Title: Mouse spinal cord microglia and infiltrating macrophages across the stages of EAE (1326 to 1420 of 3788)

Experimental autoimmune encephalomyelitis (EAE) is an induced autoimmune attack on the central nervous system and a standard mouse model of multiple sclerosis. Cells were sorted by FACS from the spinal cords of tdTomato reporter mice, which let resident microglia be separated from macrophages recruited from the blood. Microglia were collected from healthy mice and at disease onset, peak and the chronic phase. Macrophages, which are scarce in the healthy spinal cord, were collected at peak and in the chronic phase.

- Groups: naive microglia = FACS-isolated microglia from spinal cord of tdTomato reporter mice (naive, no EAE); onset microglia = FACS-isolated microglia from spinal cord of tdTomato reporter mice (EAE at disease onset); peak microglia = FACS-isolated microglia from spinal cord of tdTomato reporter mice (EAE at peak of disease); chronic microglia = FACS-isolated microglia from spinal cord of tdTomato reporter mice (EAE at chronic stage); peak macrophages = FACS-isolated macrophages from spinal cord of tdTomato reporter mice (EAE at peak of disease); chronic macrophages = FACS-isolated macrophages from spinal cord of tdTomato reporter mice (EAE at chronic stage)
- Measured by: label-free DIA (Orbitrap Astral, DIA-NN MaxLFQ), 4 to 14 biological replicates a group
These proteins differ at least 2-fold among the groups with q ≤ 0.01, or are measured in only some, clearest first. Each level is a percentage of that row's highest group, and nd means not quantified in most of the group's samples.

Leukocyte receptor cluster member 9 (Leng9): naive microglia = nd, onset microglia = nd, peak microglia = 22, chronic microglia = 21, peak macrophages = 100, chronic macrophages = 49; RNA-binding motif protein, X chromosome (Rbmx): naive microglia = 77, onset microglia = 100, peak microglia = 54, chronic microglia = 41, peak macrophages = 39, chronic macrophages = 32; Tumor necrosis factor receptor superfamily member 1B (Tnfrsf1b): naive microglia = 74, onset microglia = 47, peak microglia = 43, chronic microglia = 29, peak macrophages = 100, chronic macrophages = 87; CD9 antigen (Cd9): naive microglia = 45, onset microglia = 40, peak microglia = 35, chronic microglia = 100, peak macrophages = 33, chronic macrophages = 32; Extracellular matrix protein 1 (Ecm1): naive microglia = 51, onset microglia = 38, peak microglia = 100, chronic microglia = 9, peak macrophages = 42, chronic macrophages = 48; Actin nucleation-promoting factor WAS (Was): naive microglia = 28, onset microglia = 25, peak microglia = 35, chronic microglia = 34, peak macrophages = 100, chronic macrophages = 48; Cleavage and polyadenylation specificity factor subunit 7 (Cpsf7): naive microglia = 84, onset microglia = 100, peak microglia = 38, chronic microglia = 52, peak macrophages = 46, chronic macrophages = 58; Fructose-bisphosphate aldolase A (Aldoa): naive microglia = 22, onset microglia = 24, peak microglia = 50, chronic microglia = 70, peak macrophages = 100, chronic macrophages = 42; Tubulin-folding cofactor B (Tbcb): naive microglia = 43, onset microglia = 38, peak microglia = 98, chronic microglia = 53, peak macrophages = 100, chronic macrophages = 65; Host cell factor 2 (Hcfc2): naive microglia = 91, onset microglia = 100, peak microglia = 37, chronic microglia = 44, peak macrophages = 37, chronic macrophages = 35; Aldo-keto reductase family 1 member A1 (Akr1a1): naive microglia = 33, onset microglia = 34, peak microglia = 39, chronic microglia = 100, peak macrophages = 55, chronic macrophages = 26; Small ribosomal subunit protein mS25 (Mrps25): naive microglia = 33, onset microglia = 38, peak microglia = 100, chronic microglia = 77, peak macrophages = 61, chronic macrophages = 33; Plasma membrane calcium-transporting ATPase 1 (Atp2b1): naive microglia = 64, onset microglia = 56, peak microglia = 42, chronic microglia = 60, peak macrophages = 79, chronic macrophages = 100; E3 ubiquitin-protein ligase UHRF2 (Uhrf2): naive microglia = 82, onset microglia = 100, peak microglia = 57, chronic microglia = 61, peak macrophages = 41, chronic macrophages = 45; Prostaglandin reductase 2 (Ptgr2): naive microglia = 95, onset microglia = 82, peak microglia = 50, chronic microglia = 100, peak macrophages = 40, chronic macrophages = 38; Beta-2-microglobulin (B2m): naive microglia = 33, onset microglia = 35, peak microglia = 96, chronic microglia = 81, peak macrophages = 100, chronic macrophages = 61; Guanine nucleotide-binding protein subunit alpha-15 (Gna15): naive microglia = 100, onset microglia = 99, peak microglia = 75, chronic microglia = 86, peak macrophages = 39, chronic macrophages = 58; Protein C-mannosyl-transferase DPY19L3 (Dpy19l3): naive microglia = 100, onset microglia = 85, peak microglia = 49, chronic microglia = 58, peak macrophages = 21, chronic macrophages = nd; DnaJ homolog subfamily C member 2 (Dnajc2): naive microglia = 41, onset microglia = 42, peak microglia = 75, chronic microglia = 50, peak macrophages = 100, chronic macrophages = 90; Actin-related protein 2 (Actr2): naive microglia = 46, onset microglia = 44, peak microglia = 54, chronic microglia = 48, peak macrophages = 94, chronic macrophages = 100; Syntaxin-4 (Stx4): naive microglia = 52, onset microglia = 50, peak microglia = 45, chronic microglia = 50, peak macrophages = 85, chronic macrophages = 100; Arginine--tRNA ligase, cytoplasmic (Rars1): naive microglia = 51, onset microglia = 48, peak microglia = 76, chronic microglia = 68, peak macrophages = 92, chronic macrophages = 100; Polyhomeotic-like protein 3 (Phc3): naive microglia = 61, onset microglia = 100, peak microglia = 20, chronic microglia = 23, peak macrophages = 23, chronic macrophages = nd; Succinate dehydrogenase [ubiquinone] cytochrome b small subunit, mitochondrial (Sdhd): naive microglia = 25, onset microglia = 28, peak microglia = 54, chronic microglia = 100, peak macrophages = 48, chronic macrophages = 28; Stromal interaction molecule 2 (Stim2): naive microglia = 48, onset microglia = 46, peak microglia = 72, chronic microglia = 55, peak macrophages = 100, chronic macrophages = 97; NADH dehydrogenase [ubiquinone] 1 beta subcomplex subunit 10 (Ndufb10): naive microglia = 60, onset microglia = 53, peak microglia = 100, chronic microglia = 80, peak macrophages = 77, chronic macrophages = 36.
tRNA N6-adenosine threonylcarbamoyltransferase (Osgep): naive microglia = 75, onset microglia = 100, peak microglia = 42, chronic microglia = 58, peak macrophages = 35, chronic macrophages = 57; Ubiquitin carboxyl-terminal hydrolase 24 (Usp24): naive microglia = 100, onset microglia = 85, peak microglia = 57, chronic microglia = 59, peak macrophages = 45, chronic macrophages = 55; G-protein coupled receptor 84 (Gpr84): naive microglia = 33, onset microglia = 32, peak microglia = 74, chronic microglia = 65, peak macrophages = 100, chronic macrophages = 47; Succinate dehydrogenase [ubiquinone] iron-sulfur subunit, mitochondrial (Sdhb): naive microglia = 62, onset microglia = 60, peak microglia = 85, chronic microglia = 100, peak macrophages = 64, chronic macrophages = 40; Fibrinogen gamma chain (Fgg): naive microglia = 93, onset microglia = 100, peak microglia = 21, chronic microglia = 15, peak macrophages = 15, chronic macrophages = 43; BLOC-2 complex member HPS5 (Hps5): naive microglia = 45, onset microglia = 43, peak microglia = 77, chronic microglia = 69, peak macrophages = 79, chronic macrophages = 100; Death-inducer obliterator 1 (Dido1): naive microglia = 93, onset microglia = 100, peak microglia = 36, chronic microglia = 40, peak macrophages = 55, chronic macrophages = 65; Importin subunit alpha-1 (Kpna2): naive microglia = 47, onset microglia = 55, peak microglia = 100, chronic microglia = 26, peak macrophages = 43, chronic macrophages = 47; Histone H4 (H4c1): naive microglia = 82, onset microglia = 100, peak microglia = 41, chronic microglia = 45, peak macrophages = 33, chronic macrophages = 38; Cathepsin B (Ctsb): naive microglia = 49, onset microglia = 31, peak microglia = 71, chronic microglia = 100, peak macrophages = 42, chronic macrophages = 19; Rapamycin-insensitive companion of mTOR (Rictor): naive microglia = 42, onset microglia = 36, peak microglia = 56, chronic microglia = 52, peak macrophages = 100, chronic macrophages = 82; Vitamin K-dependent gamma-carboxylase (Ggcx): naive microglia = 88, onset microglia = 100, peak microglia = 55, chronic microglia = 50, peak macrophages = 42, chronic macrophages = 33; Protein 4.1 (Epb41): naive microglia = 67, onset microglia = 63, peak microglia = 42, chronic microglia = 37, peak macrophages = 90, chronic macrophages = 100; Endothelin-converting enzyme 1 (Ece1): naive microglia = nd, onset microglia = 33, peak microglia = 33, chronic microglia = 21, peak macrophages = 100, chronic macrophages = 51; Lysosomal acid phosphatase (Acp2): naive microglia = 83, onset microglia = 83, peak microglia = 76, chronic microglia = 100, peak macrophages = 42, chronic macrophages = 48; Oxysterol-binding protein-related protein 8 (Osbpl8): naive microglia = 37, onset microglia = 35, peak microglia = 53, chronic microglia = 58, peak macrophages = 100, chronic macrophages = 71; DENN domain-containing protein 4C (Dennd4c): naive microglia = 43, onset microglia = 40, peak microglia = 43, chronic microglia = 43, peak macrophages = 100, chronic macrophages = 98; Bromodomain-containing protein 7 (Brd7): naive microglia = 82, onset microglia = 100, peak microglia = 46, chronic microglia = 43, peak macrophages = 37, chronic macrophages = 38; ATP-binding cassette sub-family G member 3 (Abcg3): naive microglia = 58, onset microglia = 55, peak microglia = 41, chronic microglia = 30, peak macrophages = 51, chronic macrophages = 100; NUAK family SNF1-like kinase 1 (Nuak1): naive microglia = 96, onset microglia = 100, peak microglia = 43, chronic microglia = 70, peak macrophages = nd, chronic macrophages = nd; Peroxisomal multifunctional enzyme type 2 (Hsd17b4): naive microglia = 82, onset microglia = 93, peak microglia = 100, chronic microglia = 67, peak macrophages = 40, chronic macrophages = 57; MHC class II transactivator (Ciita): naive microglia = nd, onset microglia = nd, peak microglia = 21, chronic microglia = nd, peak macrophages = 62, chronic macrophages = 100; ATP-dependent (S)-NAD(P)H-hydrate dehydratase (Naxd): naive microglia = 100, onset microglia = 87, peak microglia = 73, chronic microglia = 96, peak macrophages = 59, chronic macrophages = 46; Syntaxin-binding protein 5 (Stxbp5): naive microglia = 100, onset microglia = 92, peak microglia = 67, chronic microglia = 83, peak macrophages = 37, chronic macrophages = 46; Bone marrow stromal antigen 2 (Bst2): naive microglia = 31, onset microglia = 33, peak microglia = 100, chronic microglia = 60, peak macrophages = 75, chronic macrophages = 57; Polypeptide N-acetylgalactosaminyltransferase 4 (Galnt4): naive microglia = 90, onset microglia = 83, peak microglia = 100, chronic microglia = 81, peak macrophages = 48, chronic macrophages = 41.
Copper homeostasis protein cutC homolog (Cutc): naive microglia = 86, onset microglia = 100, peak microglia = 35, chronic microglia = 77, peak macrophages = 37, chronic macrophages = 39; Rho-related GTP-binding protein RhoF (Rhof): naive microglia = nd, onset microglia = nd, peak microglia = nd, chronic microglia = 23, peak macrophages = 34, chronic macrophages = 100; Murinoglobulin-1 (Mug1): naive microglia = 36, onset microglia = 100, peak microglia = 62, chronic microglia = 12, peak macrophages = 41, chronic macrophages = 47; RNA polymerase II-associated protein 3 (Rpap3): naive microglia = 37, onset microglia = 33, peak microglia = 76, chronic microglia = 54, peak macrophages = 100, chronic macrophages = 67; Bcl-2-like protein 11 (Bcl2l11): naive microglia = nd, onset microglia = nd, peak microglia = 30, chronic microglia = 27, peak macrophages = 100, chronic macrophages = 57; AP-1 complex subunit sigma-1A (Ap1s1): naive microglia = 46, onset microglia = 38, peak microglia = 100, chronic microglia = 92, peak macrophages = 94, chronic macrophages = 90; N-alpha-acetyltransferase 20 (Naa20): naive microglia = 23, onset microglia = 25, peak microglia = 57, chronic microglia = 40, peak macrophages = 100, chronic macrophages = 40; V-type proton ATPase 16 kDa proteolipid subunit c (Atp6v0c): naive microglia = 79, onset microglia = 68, peak microglia = 47, chronic microglia = 100, peak macrophages = 53, chronic macrophages = 34; T-complex protein 1 subunit delta (Cct4): naive microglia = 54, onset microglia = 52, peak microglia = 60, chronic microglia = 46, peak macrophages = 67, chronic macrophages = 100; Signal-induced proliferation-associated 1-like protein 3 (Sipa1l3): naive microglia = 38, onset microglia = 35, peak microglia = 46, chronic microglia = 38, peak macrophages = 100, chronic macrophages = 91; S1 RNA-binding domain-containing protein 1 (Srbd1): naive microglia = 81, onset microglia = 100, peak microglia = 45, chronic microglia = 63, peak macrophages = 41, chronic macrophages = 45; Ral GTPase-activating protein subunit alpha-2 (Ralgapa2): naive microglia = 35, onset microglia = 36, peak microglia = 41, chronic microglia = 47, peak macrophages = 100, chronic macrophages = 76; Lymphocyte activation gene 3 protein (Lag3): naive microglia = 56, onset microglia = 48, peak microglia = 41, chronic microglia = 100, peak macrophages = nd, chronic macrophages = nd; SLIT-ROBO Rho GTPase-activating protein 3 (Srgap3): naive microglia = 25, onset microglia = nd, peak microglia = 28, chronic microglia = 25, peak macrophages = 65, chronic macrophages = 100; Alkylglycerol monooxygenase (Agmo): naive microglia = 92, onset microglia = 100, peak microglia = 37, chronic microglia = 57, peak macrophages = nd, chronic macrophages = nd; NADH dehydrogenase [ubiquinone] 1 subunit C2 (Ndufc2): naive microglia = 41, onset microglia = 45, peak microglia = 87, chronic microglia = 93, peak macrophages = 100, chronic macrophages = 32; Estrogen receptor (Esr1): naive microglia = 85, onset microglia = 89, peak microglia = 90, chronic microglia = 100, peak macrophages = 38, chronic macrophages = 50; Chromobox protein homolog 8 (Cbx8): naive microglia = 80, onset microglia = 100, peak microglia = 33, chronic microglia = 41, peak macrophages = 34, chronic macrophages = 34; ATP-binding cassette sub-family A member 2 (Abca2): naive microglia = 97, onset microglia = 100, peak microglia = 60, chronic microglia = 71, peak macrophages = 33, chronic macrophages = 37; Apoptosis facilitator Bcl-2-like protein 14 (Bcl2l14): naive microglia = nd, onset microglia = nd, peak microglia = 26, chronic microglia = 29, peak macrophages = 100, chronic macrophages = 67; Regulation of nuclear pre-mRNA domain-containing protein 2 (Rprd2): naive microglia = 89, onset microglia = 100, peak microglia = 29, chronic microglia = 39, peak macrophages = 45, chronic macrophages = 50; Oxaloacetate tautomerase Fahd2a, mitochondrial (Fahd2a): naive microglia = 59, onset microglia = 62, peak microglia = 82, chronic microglia = 100, peak macrophages = 44, chronic macrophages = 37; Methylosome protein WDR77 (Wdr77): naive microglia = 41, onset microglia = 45, peak microglia = 63, chronic microglia = 58, peak macrophages = 77, chronic macrophages = 100; SH3 domain-binding protein 4 (Sh3bp4): naive microglia = nd, onset microglia = nd, peak microglia = 32, chronic microglia = 26, peak macrophages = 100, chronic macrophages = 79; Formin-binding protein 1 (Fnbp1): naive microglia = 47, onset microglia = 39, peak microglia = 53, chronic microglia = 45, peak macrophages = 65, chronic macrophages = 100; Serine/threonine-protein kinase OSR1 (Oxsr1): naive microglia = 58, onset microglia = 51, peak microglia = 51, chronic microglia = 42, peak macrophages = 99, chronic macrophages = 100.
11-beta-hydroxysteroid dehydrogenase 1 (Hsd11b1): naive microglia = 18, onset microglia = 17, peak microglia = 36, chronic microglia = 18, peak macrophages = 100, chronic macrophages = 60; GDP-fucose transporter 1 (Slc35c1): naive microglia = 27, onset microglia = 23, peak microglia = 64, chronic microglia = 58, peak macrophages = 100, chronic macrophages = 59; AT-rich interactive domain-containing protein 1A (Arid1a): naive microglia = 94, onset microglia = 100, peak microglia = 37, chronic microglia = 44, peak macrophages = 40, chronic macrophages = 62; Tropomyosin beta chain (Tpm2): naive microglia = 100, onset microglia = 83, peak microglia = 20, chronic microglia = 21, peak macrophages = 10, chronic macrophages = 59; Bifunctional UDP-N-acetylglucosamine 2-epimerase/N-acetylmannosamine kinase (Gne): naive microglia = 51, onset microglia = 46, peak microglia = 59, chronic microglia = 50, peak macrophages = 80, chronic macrophages = 100; Septin-11 (Septin11): naive microglia = 38, onset microglia = 36, peak microglia = 48, chronic microglia = 40, peak macrophages = 100, chronic macrophages = 70; Persulfide dioxygenase ETHE1, mitochondrial (Ethe1): naive microglia = 33, onset microglia = 36, peak microglia = 70, chronic microglia = 100, peak macrophages = 87, chronic macrophages = 48; Coronin-1C (Coro1c): naive microglia = 49, onset microglia = 48, peak microglia = 43, chronic microglia = 60, peak macrophages = 59, chronic macrophages = 100; TBC1 domain family member 2B (Tbc1d2b): naive microglia = 49, onset microglia = 40, peak microglia = 58, chronic microglia = 48, peak macrophages = 100, chronic macrophages = 84; Transmembrane glycoprotein NMB (Gpnmb): naive microglia = 10, onset microglia = 17, peak microglia = 15, chronic microglia = 39, peak macrophages = 32, chronic macrophages = 100; NCK-interacting protein with SH3 domain (Nckipsd): naive microglia = 49, onset microglia = 45, peak microglia = 58, chronic microglia = 54, peak macrophages = 75, chronic macrophages = 100; Heparin cofactor 2 (Serpind1): naive microglia = 100, onset microglia = 70, peak microglia = 36, chronic microglia = 15, peak macrophages = 26, chronic macrophages = 92; Y-box-binding protein 3 (Ybx3): naive microglia = 22, onset microglia = 20, peak microglia = 37, chronic microglia = 20, peak macrophages = 100, chronic macrophages = 32; Traf2 and NCK-interacting protein kinase (Tnik): naive microglia = 82, onset microglia = 49, peak microglia = 55, chronic microglia = 15, peak macrophages = 38, chronic macrophages = 100; Asparagine synthetase [glutamine-hydrolyzing] (Asns): naive microglia = 30, onset microglia = 32, peak microglia = 100, chronic microglia = 62, peak macrophages = 69, chronic macrophages = 86; Polypeptide N-acetylgalactosaminyltransferase 6 (Galnt6): naive microglia = nd, onset microglia = nd, peak microglia = 38, chronic microglia = 26, peak macrophages = 100, chronic macrophages = 40; TBC1 domain family member 4 (Tbc1d4): naive microglia = 43, onset microglia = 36, peak microglia = 46, chronic microglia = 38, peak macrophages = 72, chronic macrophages = 100.